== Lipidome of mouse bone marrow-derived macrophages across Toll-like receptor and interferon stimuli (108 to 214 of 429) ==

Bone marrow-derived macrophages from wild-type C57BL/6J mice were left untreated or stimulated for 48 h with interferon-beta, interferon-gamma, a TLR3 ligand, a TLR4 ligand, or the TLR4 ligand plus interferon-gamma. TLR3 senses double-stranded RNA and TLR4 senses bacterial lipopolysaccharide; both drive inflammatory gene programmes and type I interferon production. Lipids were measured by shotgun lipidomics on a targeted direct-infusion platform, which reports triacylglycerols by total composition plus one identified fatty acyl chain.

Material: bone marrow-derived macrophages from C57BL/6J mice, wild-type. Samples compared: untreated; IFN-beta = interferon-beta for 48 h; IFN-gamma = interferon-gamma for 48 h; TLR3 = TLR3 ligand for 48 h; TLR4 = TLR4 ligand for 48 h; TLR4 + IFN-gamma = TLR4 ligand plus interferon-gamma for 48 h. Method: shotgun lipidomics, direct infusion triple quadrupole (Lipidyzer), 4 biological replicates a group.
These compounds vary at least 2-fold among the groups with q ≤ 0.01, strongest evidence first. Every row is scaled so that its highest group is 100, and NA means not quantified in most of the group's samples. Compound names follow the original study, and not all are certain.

metabolite,untreated,IFN-beta,IFN-gamma,TLR3,TLR4,TLR4 + IFN-gamma
TG 16:0_38:0,8,17,13,100,91,95
CE 22:4,4,5,25,100,7,56
TG 18:1_32:0,8,16,13,42,75,100
TG 22:4_34:1,6,7,18,100,31,89
TG 22:5_34:1,6,8,16,92,31,100
TG 18:1_35:0,8,14,18,91,100,82
TG 20:4_36:0,7,8,11,100,29,77
TG 18:1_38:0,8,11,17,100,51,70
TG 18:2_34:1,6,8,13,42,22,100
TG 17:0_36:1,9,18,16,74,66,100
TG 18:1_38:6,5,9,13,70,27,100
TG 16:0_38:3,8,10,14,73,32,100
TG 18:1_34:6,6,11,15,55,100,67
TG 16:0_36:0,11,23,13,77,96,100
TG 18:1_40:6,6,6,16,100,22,63
TG 16:0_40:2,7,9,19,100,56,94
TG 18:0_34:2,8,10,13,49,39,100
TG 22:6_36:2,7,10,17,87,23,100
TG 16:0_36:1,10,17,13,58,71,100
TG 22:6_32:1,4,8,11,52,27,100
TG 16:0_40:3,7,9,15,100,33,90
TG 16:1_34:0,9,14,12,37,55,100
TG 18:0_38:3,9,8,13,100,26,62
TG 18:1_38:4,8,9,20,100,28,82
TG 17:0_30:0,7,16,12,38,73,100
TG 16:0_36:2,8,12,16,43,50,100
TG 16:0_37:1,10,16,24,93,100,84
TG 18:0_32:2,6,9,11,49,38,100
TG 20:3_36:1,11,7,18,100,23,62
TG 18:1_36:3,8,10,20,73,24,100
TG 16:1_34:1,8,10,15,28,45,100
TG 20:3_34:0,9,12,13,86,33,100
CE 20:0,7,12,17,100,32,95
TG 18:1_38:5,8,10,19,91,29,100
TG 18:1_32:1,8,11,19,43,55,100
DG 16:0_16:0,12,17,11,15,100,27
TG 18:2_36:1,9,10,16,81,27,100
TG 20:2_32:0,9,16,18,91,53,100
TG 14:0_35:2,6,11,49,83,100,59
TG 18:0_34:1,11,18,14,64,71,100
TG 20:1_32:0,11,19,20,79,100,86
TG 18:0_34:0,14,28,14,92,100,100
TG 16:0_35:2,9,14,43,73,100,58
CE 22:6,11,14,23,100,21,71
TG 18:2_32:1,6,8,14,41,23,100
TG 20:3_34:1,9,10,18,83,28,100
TG 14:0_38:2,7,13,25,100,62,80
TG 18:1_32:2,7,8,20,44,34,100
TG 20:0_34:1,12,18,17,100,76,95
DG 14:0_16:0,11,16,11,18,100,39
TG 18:1_40:2,9,6,23,100,38,54
TG 16:0_38:1,12,18,18,100,87,94
PC 16:0/14:1,14,21,23,36,100,71
TG 18:1_38:3,11,8,20,100,25,69
TG 15:0_36:2,9,15,26,57,100,93
LPE 16:0,26,32,24,15,100,53
TG 18:0_36:0,13,20,16,100,83,89
Cer 18:1;O2/16:0,14,23,32,40,63,100
PE 16:0/16:1,19,24,30,13,100,57
TG 16:1_33:1,9,14,37,50,100,96
TG 18:1_40:7,7,11,18,100,30,93
TG 20:4_36:2,10,11,19,83,28,100
TG 18:0_36:1,14,18,15,99,74,100
Cer 18:1;O2/24:0,18,32,28,52,63,100
TG 18:1_34:0,13,20,18,70,76,100
TG 18:1_37:4,9,14,34,100,56,67
DG 20:0_20:0,10,11,19,100,35,86
TG 18:1_36:0,14,18,18,96,70,100
TG 18:0_38:2,12,12,16,100,47,64
CE 16:1,13,17,29,88,44,100
TG 20:1_32:1,11,15,30,90,74,100
PE P-16:0/16:1,26,21,28,13,100,37
TG 16:1_34:2,9,8,19,28,35,100
TG 17:0_34:2,8,11,17,35,35,100
TG 22:5_36:2,8,8,20,100,23,68
TG 20:1_34:0,13,18,19,100,78,61
TG 18:1_37:3,9,8,35,100,42,67
TG 18:1_37:1,11,12,26,100,72,70
TG 18:1_37:0,9,12,21,100,71,79
TG 16:0_37:3,9,13,30,100,59,83
TG 20:0_36:2,11,12,17,100,47,62
TG 15:0_34:2,6,11,19,33,57,100
TG 18:1_34:1,11,15,20,51,59,100
TG 18:1_34:2,10,10,21,42,39,100
TG 20:2_36:1,12,10,19,100,28,58
TG 17:0_36:2,10,14,18,61,48,100
TG 18:1_35:1,12,20,34,100,98,99
TG 18:0_36:2,13,14,18,86,55,100
Hex2Cer 24:0,21,45,16,51,100,15
TG 22:6_34:2,7,8,14,56,23,100
PE 16:0/18:2,18,40,30,22,75,100
TG 20:2_34:0,13,13,16,100,39,71
TG 16:0_37:2,13,17,42,100,87,97
TG 20:1_36:1,13,12,21,100,52,52
TG 16:0_38:2,14,16,26,93,73,100
TG 20:3_36:2,12,9,25,100,24,76
TG 16:1_36:0,13,16,17,64,55,100
TG 16:1_36:1,12,14,20,55,52,100
Cer 18:1;O2/22:0,20,43,31,63,74,100
TG 18:2_36:2,10,11,23,69,26,100
Cer 18:1;O2/24:1,20,30,35,73,61,100
TG 18:1_38:7,10,14,22,100,85,93
TG 16:1_36:2,13,11,26,46,42,100
TG 18:1_36:1,15,16,24,91,66,100
DG 16:0_18:0,18,20,16,36,100,27
TG 16:1_35:1,12,14,33,71,75,100
TG 20:2_36:2,14,10,27,100,27,63